**Protein levels in sorted GABAergic interneurons and other cortical cells after traumatic brain injury or sham surgery in mice (1 to 137 of 822)**

GAD67-GFP mice received either a controlled cortical impact to one hemisphere or a sham operation. After 24 hours, the uninjured cortex on the opposite side was dissociated and sorted into GFP-positive GABAergic interneurons and GFP-negative cells, a mixture of glia, vascular cells and other neurons. Traumatic injury in this model is followed by hyperexcitability and weakened GABAergic inhibition in the opposite hemisphere.

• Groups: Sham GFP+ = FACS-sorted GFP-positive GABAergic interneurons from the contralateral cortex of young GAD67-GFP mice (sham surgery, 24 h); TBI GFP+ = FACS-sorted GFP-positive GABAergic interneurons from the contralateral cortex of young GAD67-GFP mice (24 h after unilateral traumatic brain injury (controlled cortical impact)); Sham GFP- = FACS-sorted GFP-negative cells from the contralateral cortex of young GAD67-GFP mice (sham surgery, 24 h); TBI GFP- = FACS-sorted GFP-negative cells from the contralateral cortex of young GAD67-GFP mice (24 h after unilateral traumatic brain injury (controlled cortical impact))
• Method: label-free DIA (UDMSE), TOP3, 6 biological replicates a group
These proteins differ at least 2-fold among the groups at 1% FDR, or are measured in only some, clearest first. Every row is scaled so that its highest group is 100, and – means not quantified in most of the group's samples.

• Rgs10  Sham GFP+ = 4, TBI GFP+ = 4, Sham GFP- = 100, TBI GFP- = 95
• Ehd4  Sham GFP+ = 5, TBI GFP+ = 10, Sham GFP- = 100, TBI GFP- = 94
• Atp8b5  Sham GFP+ = 3, TBI GFP+ = 2, Sham GFP- = 97, TBI GFP- = 100
• Tubal3  Sham GFP+ = 32, TBI GFP+ = 100, Sham GFP- = 6, TBI GFP- = 4
• Coro1a  Sham GFP+ = 6, TBI GFP+ = 8, Sham GFP- = 93, TBI GFP- = 100
• Kctd12  Sham GFP+ = 5, TBI GFP+ = 8, Sham GFP- = 85, TBI GFP- = 100
• Aif1  Sham GFP+ = 7, TBI GFP+ = 7, Sham GFP- = 95, TBI GFP- = 100
• Pnp  Sham GFP+ = 7, TBI GFP+ = 7, Sham GFP- = 100, TBI GFP- = 95
• Anxa3  Sham GFP+ = 5, TBI GFP+ = 6, Sham GFP- = 100, TBI GFP- = 100
• Lcp1  Sham GFP+ = 6, TBI GFP+ = 7, Sham GFP- = 92, TBI GFP- = 100
• H2bc21  Sham GFP+ = 44, TBI GFP+ = 100, Sham GFP- = 7, TBI GFP- = 7
• Map3k5  Sham GFP+ = 54, TBI GFP+ = 100, Sham GFP- = 3, TBI GFP- = 4
• Arhgdib  Sham GFP+ = 6, TBI GFP+ = 9, Sham GFP- = 100, TBI GFP- = 98
• Vwa5a  Sham GFP+ = 11, TBI GFP+ = 14, Sham GFP- = 100, TBI GFP- = 93
• Dcx  Sham GFP+ = 100, TBI GFP+ = 91, Sham GFP- = 8, TBI GFP- = 7
• Lyn  Sham GFP+ = –, TBI GFP+ = 8, Sham GFP- = 100, TBI GFP- = 90
• Ctss  Sham GFP+ = 8, TBI GFP+ = 9, Sham GFP- = 100, TBI GFP- = 91
• Pycard  Sham GFP+ = 4, TBI GFP+ = 8, Sham GFP- = 100, TBI GFP- = 100
• Dpysl5  Sham GFP+ = 100, TBI GFP+ = 95, Sham GFP- = 10, TBI GFP- = 9
• H2ac20  Sham GFP+ = 7, TBI GFP+ = –, Sham GFP- = 77, TBI GFP- = 100
• Tubb3  Sham GFP+ = 100, TBI GFP+ = 92, Sham GFP- = 15, TBI GFP- = 12
• Twf2  Sham GFP+ = 18, TBI GFP+ = 15, Sham GFP- = 99, TBI GFP- = 100
• Tuba8  Sham GFP+ = 12, TBI GFP+ = 9, Sham GFP- = 100, TBI GFP- = 85
• Rhog  Sham GFP+ = 13, TBI GFP+ = 12, Sham GFP- = 100, TBI GFP- = 99
• Arhgap35  Sham GFP+ = 100, TBI GFP+ = 97, Sham GFP- = 7, TBI GFP- = 9
• Crmp1  Sham GFP+ = 95, TBI GFP+ = 100, Sham GFP- = 15, TBI GFP- = 12
• Picalm  Sham GFP+ = 16, TBI GFP+ = 17, Sham GFP- = 89, TBI GFP- = 100
• Septin8  Sham GFP+ = 91, TBI GFP+ = 100, Sham GFP- = 11, TBI GFP- = 13
• Abcb1a  Sham GFP+ = 11, TBI GFP+ = 6, Sham GFP- = 100, TBI GFP- = 92
• Asph  Sham GFP+ = 17, TBI GFP+ = 19, Sham GFP- = 100, TBI GFP- = 97
• Kif11  Sham GFP+ = 68, TBI GFP+ = 100, Sham GFP- = 11, TBI GFP- = 4
• Snx2  Sham GFP+ = 24, TBI GFP+ = 25, Sham GFP- = 100, TBI GFP- = 92
• Map2  Sham GFP+ = 100, TBI GFP+ = 90, Sham GFP- = 20, TBI GFP- = 19
• Anxa5  Sham GFP+ = 14, TBI GFP+ = 17, Sham GFP- = 100, TBI GFP- = 98
• Cyfip1  Sham GFP+ = 18, TBI GFP+ = 21, Sham GFP- = 100, TBI GFP- = 95
• Efhd2  Sham GFP+ = 12, TBI GFP+ = 15, Sham GFP- = 86, TBI GFP- = 100
• Tf  Sham GFP+ = 8, TBI GFP+ = 14, Sham GFP- = 100, TBI GFP- = 90
• Msn  Sham GFP+ = 13, TBI GFP+ = 17, Sham GFP- = 100, TBI GFP- = 99
• Rilpl1  Sham GFP+ = 100, TBI GFP+ = 53, Sham GFP- = 13, TBI GFP- = 11
• Elmo1  Sham GFP+ = 21, TBI GFP+ = 20, Sham GFP- = 100, TBI GFP- = 99
• Erc2  Sham GFP+ = 22, TBI GFP+ = 9, Sham GFP- = 91, TBI GFP- = 100
• Bsg  Sham GFP+ = 8, TBI GFP+ = 11, Sham GFP- = 100, TBI GFP- = 92
• Gpx1  Sham GFP+ = 21, TBI GFP+ = 19, Sham GFP- = 100, TBI GFP- = 86
• Aldh2  Sham GFP+ = 21, TBI GFP+ = 24, Sham GFP- = 88, TBI GFP- = 100
• Cyrib  Sham GFP+ = 23, TBI GFP+ = 23, Sham GFP- = 96, TBI GFP- = 100
• Clic1  Sham GFP+ = 22, TBI GFP+ = 16, Sham GFP- = 100, TBI GFP- = 95
• Cryl1  Sham GFP+ = 17, TBI GFP+ = 19, Sham GFP- = 100, TBI GFP- = 90
• Pcm1  Sham GFP+ = 8, TBI GFP+ = –, Sham GFP- = 100, TBI GFP- = 67
• Map1b  Sham GFP+ = 100, TBI GFP+ = 79, Sham GFP- = 14, TBI GFP- = 12
• Vps4b  Sham GFP+ = 4, TBI GFP+ = –, Sham GFP- = 100, TBI GFP- = 86
• Lsp1  Sham GFP+ = 17, TBI GFP+ = 16, Sham GFP- = 89, TBI GFP- = 100
• Anxa4  Sham GFP+ = 23, TBI GFP+ = 30, Sham GFP- = 100, TBI GFP- = 99
• Arhgef12  Sham GFP+ = 100, TBI GFP+ = 94, Sham GFP- = 11, TBI GFP- = 11
• Vamp3  Sham GFP+ = 20, TBI GFP+ = 19, Sham GFP- = 87, TBI GFP- = 100
• Rufy2  Sham GFP+ = 9, TBI GFP+ = 9, Sham GFP- = 100, TBI GFP- = 73
• Myh9  Sham GFP+ = 22, TBI GFP+ = 24, Sham GFP- = 95, TBI GFP- = 100
• Slc16a1  Sham GFP+ = 15, TBI GFP+ = 10, Sham GFP- = 90, TBI GFP- = 100
• Bin1  Sham GFP+ = 21, TBI GFP+ = 23, Sham GFP- = 100, TBI GFP- = 89
• Adss1  Sham GFP+ = 12, TBI GFP+ = 17, Sham GFP- = 100, TBI GFP- = 96
• Mapt  Sham GFP+ = 100, TBI GFP+ = 94, Sham GFP- = 25, TBI GFP- = 26
• Hmgb3  Sham GFP+ = 100, TBI GFP+ = 86, Sham GFP- = 12, TBI GFP- = 11
• Hbb-b1  Sham GFP+ = 15, TBI GFP+ = 17, Sham GFP- = 91, TBI GFP- = 100
• Nbeal2  Sham GFP+ = 74, TBI GFP+ = 100, Sham GFP- = 14, TBI GFP- = 13
• Cep128  Sham GFP+ = 38, TBI GFP+ = 100, Sham GFP- = 6, TBI GFP- = 5
• Nfib  Sham GFP+ = 100, TBI GFP+ = 91, Sham GFP- = 22, TBI GFP- = 24
• Itgb1  Sham GFP+ = 19, TBI GFP+ = 21, Sham GFP- = 91, TBI GFP- = 100
• Smtn  Sham GFP+ = 16, TBI GFP+ = 21, Sham GFP- = 100, TBI GFP- = 86
• Tfrc  Sham GFP+ = 12, TBI GFP+ = 11, Sham GFP- = 100, TBI GFP- = 86
• Rps6ka1  Sham GFP+ = 14, TBI GFP+ = 19, Sham GFP- = 90, TBI GFP- = 100
• Bcas1  Sham GFP+ = 100, TBI GFP+ = 87, Sham GFP- = 16, TBI GFP- = 16
• Necap2  Sham GFP+ = 24, TBI GFP+ = 20, Sham GFP- = 100, TBI GFP- = 97
• Cotl1  Sham GFP+ = 24, TBI GFP+ = 28, Sham GFP- = 100, TBI GFP- = 97
• Dpysl4  Sham GFP+ = 100, TBI GFP+ = 100, Sham GFP- = 27, TBI GFP- = 24
• Septin5  Sham GFP+ = 100, TBI GFP+ = 100, Sham GFP- = 27, TBI GFP- = 37
• Ahcyl1  Sham GFP+ = 15, TBI GFP+ = 20, Sham GFP- = 96, TBI GFP- = 100
• Cdc25a  Sham GFP+ = 91, TBI GFP+ = 100, Sham GFP- = 5, TBI GFP- = 8
• Tpp1  Sham GFP+ = 21, TBI GFP+ = 19, Sham GFP- = 100, TBI GFP- = 75
• Eif3d  Sham GFP+ = 82, TBI GFP+ = 100, Sham GFP- = 12, TBI GFP- = 14
• Kif1c  Sham GFP+ = 12, TBI GFP+ = 13, Sham GFP- = 91, TBI GFP- = 100
• Gmpr2  Sham GFP+ = 13, TBI GFP+ = –, Sham GFP- = 100, TBI GFP- = 74
• Rbmx  Sham GFP+ = 99, TBI GFP+ = 100, Sham GFP- = 28, TBI GFP- = 28
• Dpysl3  Sham GFP+ = 99, TBI GFP+ = 100, Sham GFP- = 24, TBI GFP- = 24
• Scamp2  Sham GFP+ = 14, TBI GFP+ = –, Sham GFP- = 100, TBI GFP- = 97
• Glul  Sham GFP+ = 15, TBI GFP+ = 21, Sham GFP- = 99, TBI GFP- = 100
• Dmd  Sham GFP+ = 22, TBI GFP+ = 25, Sham GFP- = 97, TBI GFP- = 100
• Iqgap1  Sham GFP+ = 17, TBI GFP+ = 21, Sham GFP- = 96, TBI GFP- = 100
• Cavin1  Sham GFP+ = 9, TBI GFP+ = 14, Sham GFP- = 60, TBI GFP- = 100
• Add2  Sham GFP+ = 100, TBI GFP+ = 90, Sham GFP- = 22, TBI GFP- = 28
• Mybbp1a  Sham GFP+ = 100, TBI GFP+ = 90, Sham GFP- = 16, TBI GFP- = 19
• Hspg2  Sham GFP+ = 100, TBI GFP+ = 70, Sham GFP- = 15, TBI GFP- = 15
• Acsf2  Sham GFP+ = 22, TBI GFP+ = 30, Sham GFP- = 91, TBI GFP- = 100
• Cpt2  Sham GFP+ = 70, TBI GFP+ = 100, Sham GFP- = 13, TBI GFP- = 17
• Epb41l2  Sham GFP+ = 25, TBI GFP+ = 26, Sham GFP- = 100, TBI GFP- = 94
• Septin6  Sham GFP+ = 96, TBI GFP+ = 100, Sham GFP- = 19, TBI GFP- = 28
• Stmn1  Sham GFP+ = 100, TBI GFP+ = 94, Sham GFP- = 21, TBI GFP- = 21
• Naga  Sham GFP+ = 25, TBI GFP+ = 29, Sham GFP- = 94, TBI GFP- = 100
• Mapk3  Sham GFP+ = 29, TBI GFP+ = 28, Sham GFP- = 100, TBI GFP- = 91
• Fermt3  Sham GFP+ = 13, TBI GFP+ = 21, Sham GFP- = 96, TBI GFP- = 100
• Samhd1  Sham GFP+ = 26, TBI GFP+ = 26, Sham GFP- = 99, TBI GFP- = 100
• Ppp1r14b  Sham GFP+ = 100, TBI GFP+ = 88, Sham GFP- = 14, TBI GFP- = 18
• Pbx1  Sham GFP+ = 100, TBI GFP+ = 97, Sham GFP- = 24, TBI GFP- = 21
• Khdrbs2  Sham GFP+ = 92, TBI GFP+ = 100, Sham GFP- = 31, TBI GFP- = 30
• Elavl2  Sham GFP+ = 89, TBI GFP+ = 100, Sham GFP- = 10, TBI GFP- = 22
• Top2b  Sham GFP+ = 100, TBI GFP+ = 95, Sham GFP- = 30, TBI GFP- = 35
• Ca2  Sham GFP+ = 15, TBI GFP+ = 22, Sham GFP- = 100, TBI GFP- = 93
• Arf6  Sham GFP+ = 100, TBI GFP+ = 88, Sham GFP- = 32, TBI GFP- = 27
• Slc1a2  Sham GFP+ = 21, TBI GFP+ = 28, Sham GFP- = 100, TBI GFP- = 87
• Atp12a  Sham GFP+ = 58, TBI GFP+ = 100, Sham GFP- = 19, TBI GFP- = 20
• Anxa1  Sham GFP+ = 19, TBI GFP+ = 14, Sham GFP- = 59, TBI GFP- = 100
• Fkbp5  Sham GFP+ = 19, TBI GFP+ = 20, Sham GFP- = 100, TBI GFP- = 91
• Nampt  Sham GFP+ = 23, TBI GFP+ = 22, Sham GFP- = 100, TBI GFP- = 93
• Rufy3  Sham GFP+ = 100, TBI GFP+ = 83, Sham GFP- = 22, TBI GFP- = 23
• Arid4b  Sham GFP+ = 41, TBI GFP+ = 100, Sham GFP- = 12, TBI GFP- = 16
• Gsta4  Sham GFP+ = 10, TBI GFP+ = 11, Sham GFP- = 100, TBI GFP- = 92
• Ctsd  Sham GFP+ = 29, TBI GFP+ = 29, Sham GFP- = 100, TBI GFP- = 96
• Slc7a5  Sham GFP+ = 20, TBI GFP+ = 25, Sham GFP- = 83, TBI GFP- = 100
• Acsl6  Sham GFP+ = 17, TBI GFP+ = 29, Sham GFP- = 100, TBI GFP- = 93
• Prdm16  Sham GFP+ = 100, TBI GFP+ = 71, Sham GFP- = 18, TBI GFP- = 25
• Tom1l2  Sham GFP+ = 26, TBI GFP+ = 23, Sham GFP- = 100, TBI GFP- = 94
• Acsbg1  Sham GFP+ = 18, TBI GFP+ = 47, Sham GFP- = 100, TBI GFP- = 92
• Flnb  Sham GFP+ = 22, TBI GFP+ = 20, Sham GFP- = 100, TBI GFP- = 99
• Tcerg1  Sham GFP+ = 100, TBI GFP+ = 66, Sham GFP- = 12, TBI GFP- = 15
• Cnnm2  Sham GFP+ = 100, TBI GFP+ = 84, Sham GFP- = –, TBI GFP- = 22
• Hk2  Sham GFP+ = 18, TBI GFP+ = 21, Sham GFP- = 100, TBI GFP- = 97
• Top2a  Sham GFP+ = 58, TBI GFP+ = 100, Sham GFP- = 23, TBI GFP- = 22
• Rap1a  Sham GFP+ = 27, TBI GFP+ = 24, Sham GFP- = 100, TBI GFP- = 92
• Card11  Sham GFP+ = 63, TBI GFP+ = 100, Sham GFP- = 12, TBI GFP- = 14
• Frem2  Sham GFP+ = 18, TBI GFP+ = 15, Sham GFP- = 100, TBI GFP- = 83
• Atp1a2  Sham GFP+ = 24, TBI GFP+ = 36, Sham GFP- = 100, TBI GFP- = 88
• Kmt2d  Sham GFP+ = 28, TBI GFP+ = 20, Sham GFP- = 100, TBI GFP- = 98
• Tst  Sham GFP+ = 16, TBI GFP+ = 26, Sham GFP- = 100, TBI GFP- = 94
• Aldh9a1  Sham GFP+ = 28, TBI GFP+ = 36, Sham GFP- = 96, TBI GFP- = 100
• Ostf1  Sham GFP+ = 28, TBI GFP+ = 21, Sham GFP- = 100, TBI GFP- = 87
• Ptgr3  Sham GFP+ = 21, TBI GFP+ = 26, Sham GFP- = 100, TBI GFP- = 93
• Psip1  Sham GFP+ = 100, TBI GFP+ = 87, Sham GFP- = 32, TBI GFP- = 32
• Slc2a1  Sham GFP+ = 15, TBI GFP+ = 17, Sham GFP- = 100, TBI GFP- = 97
• Actr3  Sham GFP+ = 34, TBI GFP+ = 40, Sham GFP- = 96, TBI GFP- = 100

Microglial proteins such as Aif1, coronin-1A, plastin-2, cathepsin S, Pycard and Rgs10 peak in the GFP-negative fractions. Neuronal cytoskeletal and developmental proteins, including doublecortin, tubulin beta-3, Dpysl5, Crmp1 and septin-8, peak in the interneuron fractions. Tubulin alpha chain-like 3 and two histone H2B variants are highest in interneurons after injury.